Title: Proteome of human 293T and Huh7 cells, mock-treated or infected with SARS-CoV-2 for 24 h [1-179 of 1797]

Two human cell lines were infected with a Swedish clinical isolate of SARS-CoV-2 or mock-infected, and harvested 24 hours later for whole-cell proteomics. 293T cells derive from embryonic kidney (HEK293) and carry the SV40 large T antigen. Huh7 is a hepatocellular carcinoma line that keeps many liver functions. The study compared how commonly used lab cell lines support the virus and how their proteomes respond.

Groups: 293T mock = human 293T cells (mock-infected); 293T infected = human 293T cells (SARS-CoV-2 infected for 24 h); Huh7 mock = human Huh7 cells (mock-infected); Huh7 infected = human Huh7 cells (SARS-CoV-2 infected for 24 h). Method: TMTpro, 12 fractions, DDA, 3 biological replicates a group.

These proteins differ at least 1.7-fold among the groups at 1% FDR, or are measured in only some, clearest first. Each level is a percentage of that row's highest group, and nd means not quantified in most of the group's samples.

* NQO1 – NAD(P)H dehydrogenase [quinone] 1 [P15559] [293T mock = 11, 293T infected = 10, Huh7 mock = 100, Huh7 infected = 98]
* SLC19A3 – Thiamine transporter 2 [Q9BZV2] [293T mock = 9, 293T infected = 8, Huh7 mock = 100, Huh7 infected = 87]
* ZNF93 – Zinc finger protein 93 [P35789] [293T mock = 7, 293T infected = 5, Huh7 mock = 91, Huh7 infected = 100]
* H1-5 – Histone H1.5 [P16401] [293T mock = 8, 293T infected = 8, Huh7 mock = 100, Huh7 infected = 80]
* LDHB – L-lactate dehydrogenase B chain [P07195] [293T mock = 100, 293T infected = 95, Huh7 mock = 7, Huh7 infected = 7]
* GPC3 – Glypican-3 [P51654] [293T mock = 9, 293T infected = 9, Huh7 mock = 100, Huh7 infected = 89]
* FAM151A – Protein FAM151A [Q8WW52] [293T mock = 9, 293T infected = 10, Huh7 mock = 100, Huh7 infected = 95]
* MTTP – Microsomal triglyceride transfer protein large subunit [P55157] [293T mock = 11, 293T infected = 11, Huh7 mock = 100, Huh7 infected = 91]
* H1-1 – Histone H1.1 [Q02539] [293T mock = 10, 293T infected = 10, Huh7 mock = 100, Huh7 infected = 98]
* FABP1 – Fatty acid-binding protein, liver [P07148] [293T mock = 13, 293T infected = 12, Huh7 mock = 100, Huh7 infected = 90]
* AGMAT – Guanidino acid hydrolase, mitochondrial [Q9BSE5] [293T mock = 11, 293T infected = 11, Huh7 mock = 100, Huh7 infected = 98]
* MAGEB2 – Melanoma-associated antigen B2 [O15479] [293T mock = 9, 293T infected = 10, Huh7 mock = 100, Huh7 infected = 83]
* KRT18 – Keratin, type I cytoskeletal 18 [P05783] [293T mock = 12, 293T infected = 12, Huh7 mock = 86, Huh7 infected = 100]
* ALDH1A1 – Aldehyde dehydrogenase 1A1 [P00352] [293T mock = 14, 293T infected = 14, Huh7 mock = 99, Huh7 infected = 100]
* FKBP11 – Peptidyl-prolyl cis-trans isomerase FKBP11 [Q9NYL4] [293T mock = 13, 293T infected = 13, Huh7 mock = 100, Huh7 infected = 99]
* GSTM1 – Glutathione S-transferase Mu 1 [P09488] [293T mock = 12, 293T infected = 12, Huh7 mock = 97, Huh7 infected = 100]
* GAP43 – Neuromodulin [P17677] [293T mock = 100, 293T infected = 95, Huh7 mock = 7, Huh7 infected = 7]
* PLIN2 – Perilipin-2 [Q99541] [293T mock = 15, 293T infected = 15, Huh7 mock = 100, Huh7 infected = 99]
* HSD17B11 – Estradiol 17-beta-dehydrogenase 11 [Q8NBQ5] [293T mock = 15, 293T infected = 15, Huh7 mock = 100, Huh7 infected = 92]
* GATM – Glycine amidinotransferase, mitochondrial [P50440] [293T mock = 14, 293T infected = 14, Huh7 mock = 100, Huh7 infected = 93]
* CLDN6 – Claudin-6 [P56747] [293T mock = 15, 293T infected = 14, Huh7 mock = 97, Huh7 infected = 100]
* FADS2 – Acyl-CoA 6-desaturase [O95864] [293T mock = 16, 293T infected = 15, Huh7 mock = 100, Huh7 infected = 94]
* HNMT – Histamine N-methyltransferase [P50135] [293T mock = 15, 293T infected = 15, Huh7 mock = 100, Huh7 infected = 94]
* CPS1 – Carbamoyl-phosphate synthase [ammonia], mitochondrial [P31327] [293T mock = 15, 293T infected = 15, Huh7 mock = 100, Huh7 infected = 89]
* HSD11B2 – 11-beta-hydroxysteroid dehydrogenase type 2 [P80365] [293T mock = 14, 293T infected = 12, Huh7 mock = 100, Huh7 infected = 83]
* MASP1 – Mannan-binding lectin serine protease 1 [P48740] [293T mock = 15, 293T infected = 13, Huh7 mock = 100, Huh7 infected = 91]
* SLC38A3 – Sodium-coupled neutral amino acid transporter 3 [Q99624] [293T mock = 10, 293T infected = 10, Huh7 mock = 100, Huh7 infected = 88]
* VIM – Vimentin [P08670] [293T mock = 98, 293T infected = 100, Huh7 mock = 13, Huh7 infected = 14]
* RRBP1 – Ribosome-binding protein 1 [Q9P2E9] [293T mock = 16, 293T infected = 15, Huh7 mock = 100, Huh7 infected = 94]
* SLC16A3 – Monocarboxylate transporter 4 [O15427] [293T mock = 16, 293T infected = 16, Huh7 mock = 100, Huh7 infected = 96]
* UBE2E2 – Ubiquitin-conjugating enzyme E2 E2 [Q96LR5] [293T mock = 93, 293T infected = 100, Huh7 mock = 13, Huh7 infected = 12]
* HGD – Homogentisate 1,2-dioxygenase [Q93099] [293T mock = 18, 293T infected = 18, Huh7 mock = 100, Huh7 infected = 100]
* GSDMD – Gasdermin-D [P57764] [293T mock = 17, 293T infected = 17, Huh7 mock = 100, Huh7 infected = 100]
* REEP6 – Receptor expression-enhancing protein 6 [Q96HR9] [293T mock = 17, 293T infected = 17, Huh7 mock = 100, Huh7 infected = 99]
* A1CF – APOBEC1 complementation factor [Q9NQ94] [293T mock = 18, 293T infected = 17, Huh7 mock = 98, Huh7 infected = 100]
* AGT – Angiotensinogen [P01019] [293T mock = 16, 293T infected = 15, Huh7 mock = 91, Huh7 infected = 100]
* HSPA1B – Heat shock 70 kDa protein 1B [P0DMV9] [293T mock = 99, 293T infected = 100, Huh7 mock = 14, Huh7 infected = 13]
* ASGR1 – Asialoglycoprotein receptor 1 [P07306] [293T mock = 17, 293T infected = 18, Huh7 mock = 100, Huh7 infected = 99]
* VIL1 – Villin-1 [P09327] [293T mock = 19, 293T infected = 18, Huh7 mock = 100, Huh7 infected = 95]
* ACSS3 – Acyl-CoA synthetase short-chain family member 3, mitochondrial [Q9H6R3] [293T mock = 18, 293T infected = 18, Huh7 mock = 100, Huh7 infected = 98]
* HSPB1 – Heat shock protein beta-1 [P04792] [293T mock = 17, 293T infected = 17, Huh7 mock = 89, Huh7 infected = 100]
* AGR2 – Anterior gradient protein 2 homolog [O95994] [293T mock = 17, 293T infected = 17, Huh7 mock = 100, Huh7 infected = 81]
* IDH1 – Isocitrate dehydrogenase [NADP] cytoplasmic [O75874] [293T mock = 19, 293T infected = 19, Huh7 mock = 100, Huh7 infected = 96]
* SLC16A7 – Monocarboxylate transporter 2 [O60669] [293T mock = 13, 293T infected = 15, Huh7 mock = 100, Huh7 infected = 89]
* VSNL1 – Visinin-like protein 1 [P62760] [293T mock = 18, 293T infected = 18, Huh7 mock = 100, Huh7 infected = 96]
* MMP14 – Matrix metalloproteinase-14 [P50281] [293T mock = 19, 293T infected = 19, Huh7 mock = 100, Huh7 infected = 98]
* COL2A1 – Collagen alpha-1(II) chain [P02458] [293T mock = 19, 293T infected = 20, Huh7 mock = 100, Huh7 infected = 88]
* BASP1 – Brain acid soluble protein 1 [P80723] [293T mock = 95, 293T infected = 100, Huh7 mock = 15, Huh7 infected = 14]
* S100P – Protein S100-P [P25815] [293T mock = 15, 293T infected = 14, Huh7 mock = 99, Huh7 infected = 100]
* SQSTM1 – Sequestosome-1 [Q13501] [293T mock = 20, 293T infected = 20, Huh7 mock = 100, Huh7 infected = 95]
* LMO7 – LIM domain only protein 7 [Q8WWI1] [293T mock = 20, 293T infected = 20, Huh7 mock = 100, Huh7 infected = 100]
* SH3TC1 – SH3 domain and tetratricopeptide repeat-containing protein 1 [Q8TE82] [293T mock = 20, 293T infected = 20, Huh7 mock = 100, Huh7 infected = 96]
* PAQR9 – Membrane progestin receptor epsilon [Q6ZVX9] [293T mock = 15, 293T infected = 15, Huh7 mock = 100, Huh7 infected = 94]
* SERPING1 – Plasma protease C1 inhibitor [P05155] [293T mock = 16, 293T infected = 18, Huh7 mock = 78, Huh7 infected = 100]
* TCEA3 – Transcription elongation factor A protein 3 [O75764] [293T mock = 18, 293T infected = 17, Huh7 mock = 86, Huh7 infected = 100]
* PC – Pyruvate carboxylase, mitochondrial [P11498] [293T mock = 19, 293T infected = 18, Huh7 mock = 100, Huh7 infected = 97]
* MAN1A1 – Mannosyl-oligosaccharide 1,2-alpha-mannosidase IA [P33908] [293T mock = 19, 293T infected = 19, Huh7 mock = 100, Huh7 infected = 91]
* IRS4 – Insulin receptor substrate 4 [O14654] [293T mock = 100, 293T infected = 93, Huh7 mock = 18, Huh7 infected = 19]
* ASL – Argininosuccinate lyase [P04424] [293T mock = 22, 293T infected = 20, Huh7 mock = 100, Huh7 infected = 96]
* ST6GAL1 – Beta-galactoside alpha-2,6-sialyltransferase 1 [P15907] [293T mock = 20, 293T infected = 20, Huh7 mock = 100, Huh7 infected = 96]
* DHCR24 – Delta(24)-sterol reductase [Q15392] [293T mock = 20, 293T infected = 20, Huh7 mock = 100, Huh7 infected = 91]
* PON2 – Serum paraoxonase/arylesterase 2 [Q15165] [293T mock = 20, 293T infected = 19, Huh7 mock = 100, Huh7 infected = 98]
* APOE – Apolipoprotein E [P02649] [293T mock = 20, 293T infected = 20, Huh7 mock = 100, Huh7 infected = 98]
* PSMD5 – 26S proteasome non-ATPase regulatory subunit 5 [Q16401] [293T mock = 21, 293T infected = 21, Huh7 mock = 98, Huh7 infected = 100]
* CDH17 – Cadherin-17 [Q12864] [293T mock = 21, 293T infected = 20, Huh7 mock = 99, Huh7 infected = 100]
* NAGS – N-acetylglutamate synthase, mitochondrial [Q8N159] [293T mock = 19, 293T infected = 18, Huh7 mock = 100, Huh7 infected = 87]
* SH3BGRL – Adapter SH3BGRL [O75368] [293T mock = 99, 293T infected = 100, Huh7 mock = 16, Huh7 infected = 16]
* FN1 – Fibronectin [P02751] [293T mock = 19, 293T infected = 19, Huh7 mock = 100, Huh7 infected = 98]
* CD7 – T-cell antigen CD7 [P09564] [293T mock = 19, 293T infected = 20, Huh7 mock = 100, Huh7 infected = 96]
* PECR – Peroxisomal trans-2-enoyl-CoA reductase [Q9BY49] [293T mock = 22, 293T infected = 21, Huh7 mock = 100, Huh7 infected = 86]
* AMT – Aminomethyltransferase, mitochondrial [P48728] [293T mock = 20, 293T infected = 19, Huh7 mock = 100, Huh7 infected = 96]
* SCARB1 – Scavenger receptor class B member 1 [Q8WTV0] [293T mock = 18, 293T infected = 20, Huh7 mock = 100, Huh7 infected = 91]
* ANPEP – Aminopeptidase N [P15144] [293T mock = 22, 293T infected = 22, Huh7 mock = 100, Huh7 infected = 93]
* FTL – Ferritin light chain [P02792] [293T mock = 21, 293T infected = 20, Huh7 mock = 100, Huh7 infected = 97]
* NAA11 – N-alpha-acetyltransferase 11 [Q9BSU3] [293T mock = 18, 293T infected = 19, Huh7 mock = 100, Huh7 infected = 98]
* BCAM – Basal cell adhesion molecule [P50895] [293T mock = 20, 293T infected = 20, Huh7 mock = 97, Huh7 infected = 100]
* CEBPA – CCAAT/enhancer-binding protein alpha [P49715] [293T mock = 25, 293T infected = 22, Huh7 mock = 100, Huh7 infected = 94]
* ENTPD5 – Nucleoside diphosphate phosphatase ENTPD5 [O75356] [293T mock = 22, 293T infected = 22, Huh7 mock = 100, Huh7 infected = 95]
* SPART – Spartin [Q8N0X7] [293T mock = 100, 293T infected = 97, Huh7 mock = 23, Huh7 infected = 22]
* MACROH2A2 – Core histone macro-H2A.2 [Q9P0M6] [293T mock = 100, 293T infected = 97, Huh7 mock = 20, Huh7 infected = 21]
* PRPS2 – Ribose-phosphate pyrophosphokinase 2 [P11908] [293T mock = 100, 293T infected = 99, Huh7 mock = 16, Huh7 infected = 16]
* AKR1B1 – Aldo-keto reductase family 1 member B1 [P15121] [293T mock = 94, 293T infected = 100, Huh7 mock = 18, Huh7 infected = 19]
* FURIN – Furin [P09958] [293T mock = 21, 293T infected = 19, Huh7 mock = 95, Huh7 infected = 100]
* EBP – 3-beta-hydroxysteroid-Delta(8),Delta(7)-isomerase [Q15125] [293T mock = 19, 293T infected = 22, Huh7 mock = 100, Huh7 infected = 92]
* MMP15 – Matrix metalloproteinase-15 [P51511] [293T mock = 24, 293T infected = 22, Huh7 mock = 98, Huh7 infected = 100]
* TOR4A – Torsin-4A [Q9NXH8] [293T mock = 24, 293T infected = 23, Huh7 mock = 100, Huh7 infected = 97]
* PLD1 – Phospholipase D1 [Q13393] [293T mock = 25, 293T infected = 23, Huh7 mock = 100, Huh7 infected = 99]
* SLC25A12 – Electrogenic aspartate/glutamate antiporter SLC25A12, mitochondrial [O75746] [293T mock = 100, 293T infected = 96, Huh7 mock = 22, Huh7 infected = 23]
* CLU – Clusterin [P10909] [293T mock = 23, 293T infected = 23, Huh7 mock = 100, Huh7 infected = 99]
* ABCC2 – ATP-binding cassette sub-family C member 2 [Q92887] [293T mock = 24, 293T infected = 24, Huh7 mock = 100, Huh7 infected = 96]
* SARDH – Sarcosine dehydrogenase, mitochondrial [Q9UL12] [293T mock = 24, 293T infected = 24, Huh7 mock = 100, Huh7 infected = 93]
* GSTA1 – Glutathione S-transferase A1 [P08263] [293T mock = 24, 293T infected = 24, Huh7 mock = 100, Huh7 infected = 97]
* TFPI – Tissue factor pathway inhibitor [P10646] [293T mock = 20, 293T infected = 19, Huh7 mock = 100, Huh7 infected = 94]
* MSN – Moesin [P26038] [293T mock = 98, 293T infected = 100, Huh7 mock = 21, Huh7 infected = 21]
* MGST1 – Microsomal glutathione S-transferase 1 [P10620] [293T mock = 23, 293T infected = 22, Huh7 mock = 100, Huh7 infected = 87]
* EPC1 – Enhancer of polycomb homolog 1 [Q9H2F5] [293T mock = 23, 293T infected = 21, Huh7 mock = 100, Huh7 infected = 99]
* FGL1 – Fibrinogen-like protein 1 [Q08830] [293T mock = 25, 293T infected = 23, Huh7 mock = 97, Huh7 infected = 100]
* SLC25A20 – Mitochondrial carnitine/acylcarnitine carrier protein [O43772] [293T mock = 24, 293T infected = 23, Huh7 mock = 100, Huh7 infected = 91]
* PDGFRA – Platelet-derived growth factor receptor alpha [P16234] [293T mock = 21, 293T infected = 20, Huh7 mock = 95, Huh7 infected = 100]
* CEMIP2 – Cell surface hyaluronidase CEMIP2 [Q9UHN6] [293T mock = 24, 293T infected = 24, Huh7 mock = 98, Huh7 infected = 100]
* RPS6KA3 – Ribosomal protein S6 kinase alpha-3 [P51812] [293T mock = 25, 293T infected = 25, Huh7 mock = 100, Huh7 infected = 97]
* PCSK9 – Proprotein convertase subtilisin/kexin type 9 [Q8NBP7] [293T mock = 23, 293T infected = 23, Huh7 mock = 100, Huh7 infected = 97]
* AGFG2 – Arf-GAP domain and FG repeat-containing protein 2 [O95081] [293T mock = 27, 293T infected = 25, Huh7 mock = 100, Huh7 infected = 93]
* RAB8B – Ras-related protein Rab-8B [Q92930] [293T mock = 23, 293T infected = 22, Huh7 mock = 100, Huh7 infected = 98]
* GTSF1 – Gametocyte-specific factor 1 [Q8WW33] [293T mock = 23, 293T infected = 22, Huh7 mock = 92, Huh7 infected = 100]
* EMC10 – ER membrane protein complex subunit 10 [Q5UCC4] [293T mock = 100, 293T infected = 93, Huh7 mock = 19, Huh7 infected = 18]
* C2orf72 – Uncharacterized protein C2orf72 [A6NCS6] [293T mock = 20, 293T infected = 22, Huh7 mock = 100, Huh7 infected = 92]
* KLB – Beta-klotho [Q86Z14] [293T mock = 22, 293T infected = 21, Huh7 mock = 100, Huh7 infected = 100]
* CYP51A1 – Lanosterol 14-alpha demethylase [Q16850] [293T mock = 26, 293T infected = 25, Huh7 mock = 100, Huh7 infected = 87]
* AK4 – Adenylate kinase 4, mitochondrial [P27144] [293T mock = 26, 293T infected = 26, Huh7 mock = 100, Huh7 infected = 90]
* ATL3 – Atlastin-3 [Q6DD88] [293T mock = 25, 293T infected = 25, Huh7 mock = 100, Huh7 infected = 95]
* STEAP1 – STEAP1 protein [Q9UHE8] [293T mock = 24, 293T infected = 22, Huh7 mock = 100, Huh7 infected = 99]
* HLA-C – HLA class I histocompatibility antigen, C alpha chain [P10321] [293T mock = 100, 293T infected = 90, Huh7 mock = 25, Huh7 infected = 24]
* ACSL4 – Long-chain-fatty-acid--CoA ligase 4 [O60488] [293T mock = 25, 293T infected = 25, Huh7 mock = 100, Huh7 infected = 95]
* SLC25A18 – Mitochondrial glutamate carrier 2 [Q9H1K4] [293T mock = 23, 293T infected = 23, Huh7 mock = 100, Huh7 infected = 86]
* RAB43 – Ras-related protein Rab-43 [Q86YS6] [293T mock = 25, 293T infected = 24, Huh7 mock = 100, Huh7 infected = 99]
* TAGLN2 – Transgelin-2 [P37802] [293T mock = 88, 293T infected = 100, Huh7 mock = 24, Huh7 infected = 26]
* IGF2 – Insulin-like growth factor 2 [P01344] [293T mock = 19, 293T infected = 19, Huh7 mock = 95, Huh7 infected = 100]
* HSD17B2 – 17-beta-hydroxysteroid dehydrogenase type 2 [P37059] [293T mock = 23, 293T infected = 22, Huh7 mock = 100, Huh7 infected = 84]
* CYFIP2 – Cytoplasmic FMR1-interacting protein 2 [Q96F07] [293T mock = 100, 293T infected = 94, Huh7 mock = 19, Huh7 infected = 21]
* TSPO – Translocator protein [P30536] [293T mock = 100, 293T infected = 92, Huh7 mock = 26, Huh7 infected = 28]
* PXMP4 – Peroxisomal membrane protein 4 [Q9Y6I8] [293T mock = 24, 293T infected = 23, Huh7 mock = 100, Huh7 infected = 89]
* CKAP4 – Cytoskeleton-associated protein 4 [Q07065] [293T mock = 25, 293T infected = 25, Huh7 mock = 100, Huh7 infected = 95]
* COL18A1 – Collagen alpha-1(XVIII) chain [P39060] [293T mock = 26, 293T infected = 26, Huh7 mock = 100, Huh7 infected = 94]
* SLC38A4 – Sodium-coupled neutral amino acid transporter 4 [Q969I6] [293T mock = 26, 293T infected = 27, Huh7 mock = 100, Huh7 infected = 94]
* DDC – Aromatic-L-amino-acid decarboxylase [P20711] [293T mock = 27, 293T infected = 27, Huh7 mock = 100, Huh7 infected = 98]
* PLBD1 – Phospholipase B-like 1 [Q6P4A8] [293T mock = 25, 293T infected = 23, Huh7 mock = 100, Huh7 infected = 97]
* AMOT – Angiomotin [Q4VCS5] [293T mock = 100, 293T infected = 90, Huh7 mock = 25, Huh7 infected = 26]
* ACADSB – Short/branched chain specific acyl-CoA dehydrogenase, mitochondrial [P45954] [293T mock = 27, 293T infected = 26, Huh7 mock = 100, Huh7 infected = 93]
* TACC1 – Transforming acidic coiled-coil-containing protein 1 [O75410] [293T mock = 27, 293T infected = 27, Huh7 mock = 100, Huh7 infected = 97]
* SPINK1 – Serine protease inhibitor Kazal-type 1 [P00995] [293T mock = 23, 293T infected = 23, Huh7 mock = 88, Huh7 infected = 100]
* GLTPD2 – Glycolipid transfer protein domain-containing protein 2 [A6NH11] [293T mock = 21, 293T infected = 24, Huh7 mock = 100, Huh7 infected = 98]
* SLC39A14 – Metal cation symporter ZIP14 [Q15043] [293T mock = 26, 293T infected = 25, Huh7 mock = 100, Huh7 infected = 100]
* ANTXR2 – Anthrax toxin receptor 2 [P58335] [293T mock = 26, 293T infected = 25, Huh7 mock = 100, Huh7 infected = 89]
* TMBIM1 – Protein lifeguard 3 [Q969X1] [293T mock = 26, 293T infected = 26, Huh7 mock = 100, Huh7 infected = 96]
* ERLIN1 – Erlin-1 [O75477] [293T mock = 26, 293T infected = 25, Huh7 mock = 100, Huh7 infected = 95]
* ICAM1 – Intercellular adhesion molecule 1 [P05362] [293T mock = 24, 293T infected = 24, Huh7 mock = 73, Huh7 infected = 100]
* HDGFL3 – Hepatoma-derived growth factor-related protein 3 [Q9Y3E1] [293T mock = 100, 293T infected = 98, Huh7 mock = 22, Huh7 infected = 21]
* AGMO – Alkylglycerol monooxygenase [Q6ZNB7] [293T mock = 21, 293T infected = 21, Huh7 mock = 100, Huh7 infected = 96]
* IRAG2 – Inositol 1,4,5-triphosphate receptor associated 2 [Q12912] [293T mock = 22, 293T infected = 24, Huh7 mock = 100, Huh7 infected = 88]
* LGALS3 – Galectin-3 [P17931] [293T mock = 28, 293T infected = 29, Huh7 mock = 100, Huh7 infected = 96]
* EGFR – Epidermal growth factor receptor [P00533] [293T mock = 26, 293T infected = 25, Huh7 mock = 100, Huh7 infected = 96]
* HTATIP2 – Protein HTATIP2 [Q9BUP3] [293T mock = 25, 293T infected = 27, Huh7 mock = 100, Huh7 infected = 98]
* PBDC1 – Protein PBDC1 [Q9BVG4] [293T mock = 95, 293T infected = 100, Huh7 mock = 24, Huh7 infected = 23]
* ATP1B1 – Sodium/potassium-transporting ATPase subunit beta-1 [P05026] [293T mock = 25, 293T infected = 26, Huh7 mock = 100, Huh7 infected = 97]
* KCTD12 – BTB/POZ domain-containing protein KCTD12 [Q96CX2] [293T mock = 93, 293T infected = 100, Huh7 mock = 24, Huh7 infected = 24]
* PROX1 – Prospero homeobox protein 1 [Q92786] [293T mock = 26, 293T infected = 28, Huh7 mock = 100, Huh7 infected = 100]
* HK1 – Hexokinase-1 [P19367] [293T mock = 100, 293T infected = 97, Huh7 mock = 23, Huh7 infected = 23]
* DPP4 – Dipeptidyl peptidase 4 [P27487] [293T mock = 29, 293T infected = 27, Huh7 mock = 100, Huh7 infected = 94]
* FHL1 – Four and a half LIM domains protein 1 [Q13642] [293T mock = 99, 293T infected = 100, Huh7 mock = 23, Huh7 infected = 25]
* WFS1 – Wolframin [O76024] [293T mock = 23, 293T infected = 25, Huh7 mock = 100, Huh7 infected = 91]
* IGSF1 – Immunoglobulin superfamily member 1 [Q8N6C5] [293T mock = 27, 293T infected = 27, Huh7 mock = 100, Huh7 infected = 96]
* PNMA8A – Paraneoplastic antigen-like protein 8A [Q86V59] [293T mock = 100, 293T infected = 98, Huh7 mock = 20, Huh7 infected = 18]
* SNTB1 – Beta-1-syntrophin [Q13884] [293T mock = 29, 293T infected = 29, Huh7 mock = 100, Huh7 infected = 97]
* MSMO1 – Methylsterol monooxygenase 1 [Q15800] [293T mock = 24, 293T infected = 23, Huh7 mock = 100, Huh7 infected = 89]
* EEF1A2 – Elongation factor 1-alpha 2 [Q05639] [293T mock = 98, 293T infected = 100, Huh7 mock = 25, Huh7 infected = 26]
* PBXIP1 – Pre-B-cell leukemia transcription factor-interacting protein 1 [Q96AQ6] [293T mock = 30, 293T infected = 29, Huh7 mock = 100, Huh7 infected = 99]
* SUSD5 – Sushi domain-containing protein 5 [O60279] [293T mock = 100, 293T infected = 94, Huh7 mock = 19, Huh7 infected = 19]
* ALDH6A1 – Methylmalonate-semialdehyde/malonate-semialdehyde dehydrogenase [acylating], mitochondrial [Q02252] [293T mock = 29, 293T infected = 28, Huh7 mock = 100, Huh7 infected = 94]
* NPR2 – Atrial natriuretic peptide receptor 2 [P20594] [293T mock = 24, 293T infected = 22, Huh7 mock = 100, Huh7 infected = 96]
* DHCR7 – 7-dehydrocholesterol reductase [Q9UBM7] [293T mock = 25, 293T infected = 25, Huh7 mock = 100, Huh7 infected = 93]
* LAMB1 – Laminin subunit beta-1 [P07942] [293T mock = 28, 293T infected = 28, Huh7 mock = 100, Huh7 infected = 97]
* TCEAL4 – Transcription elongation factor A protein-like 4 [Q96EI5] [293T mock = 100, 293T infected = 99, Huh7 mock = 22, Huh7 infected = 21]
* SDC1 – Syndecan-1 [P18827] [293T mock = 29, 293T infected = 29, Huh7 mock = 100, Huh7 infected = 95]
* POU3F3 – POU domain, class 3, transcription factor 3 [P20264] [293T mock = 100, 293T infected = 96, Huh7 mock = 19, Huh7 infected = 20]
* MAOB – Amine oxidase [flavin-containing] B [P27338] [293T mock = 27, 293T infected = 29, Huh7 mock = 100, Huh7 infected = 94]
* FST – Follistatin [P19883] [293T mock = 27, 293T infected = 27, Huh7 mock = 100, Huh7 infected = 88]
* SNCA – Alpha-synuclein [P37840] [293T mock = 98, 293T infected = 100, Huh7 mock = 28, Huh7 infected = 29]
* DECR1 – 2,4-dienoyl-CoA reductase [(3E)-enoyl-CoA-producing], mitochondrial [Q16698] [293T mock = 26, 293T infected = 26, Huh7 mock = 100, Huh7 infected = 98]
* GLDC – Glycine dehydrogenase (decarboxylating), mitochondrial [P23378] [293T mock = 27, 293T infected = 26, Huh7 mock = 100, Huh7 infected = 95]
* EPB41L3 – Band 4.1-like protein 3 [Q9Y2J2] [293T mock = 100, 293T infected = 92, Huh7 mock = 27, Huh7 infected = 26]
* PRMT6 – Protein arginine N-methyltransferase 6 [Q96LA8] [293T mock = 89, 293T infected = 100, Huh7 mock = 25, Huh7 infected = 23]
* SCCPDH – Saccharopine dehydrogenase-like oxidoreductase [Q8NBX0] [293T mock = 29, 293T infected = 28, Huh7 mock = 100, Huh7 infected = 94]
* EDEM2 – ER degradation-enhancing alpha-mannosidase-like protein 2 [Q9BV94] [293T mock = 26, 293T infected = 26, Huh7 mock = 100, Huh7 infected = 96]
* MAOA – Amine oxidase [flavin-containing] A [P21397] [293T mock = 29, 293T infected = 28, Huh7 mock = 100, Huh7 infected = 92]
* AADAC – Arylacetamide deacetylase [P22760] [293T mock = 30, 293T infected = 26, Huh7 mock = 100, Huh7 infected = 97]
* P4HB – Protein disulfide-isomerase [P07237] [293T mock = 26, 293T infected = 26, Huh7 mock = 100, Huh7 infected = 97]
* KALRN – Kalirin [O60229] [293T mock = 23, 293T infected = 23, Huh7 mock = 100, Huh7 infected = 97]
* CCR6 – C-C chemokine receptor type 6 [P51684] [293T mock = 25, 293T infected = 24, Huh7 mock = 100, Huh7 infected = 89]

Most of the variation separates the two cell lines, not infection. Hepatocyte proteins such as FABP1, MTTP, CPS1 and the hepatoma marker GPC3 peak in Huh7 cells, while LDHB, vimentin and the neuronal protein GAP43 are far higher in 293T cells. Within each line, mock and infected levels are close for these rows. The study describes the three replicates per group as technical replicates of the LC–MS/MS assay.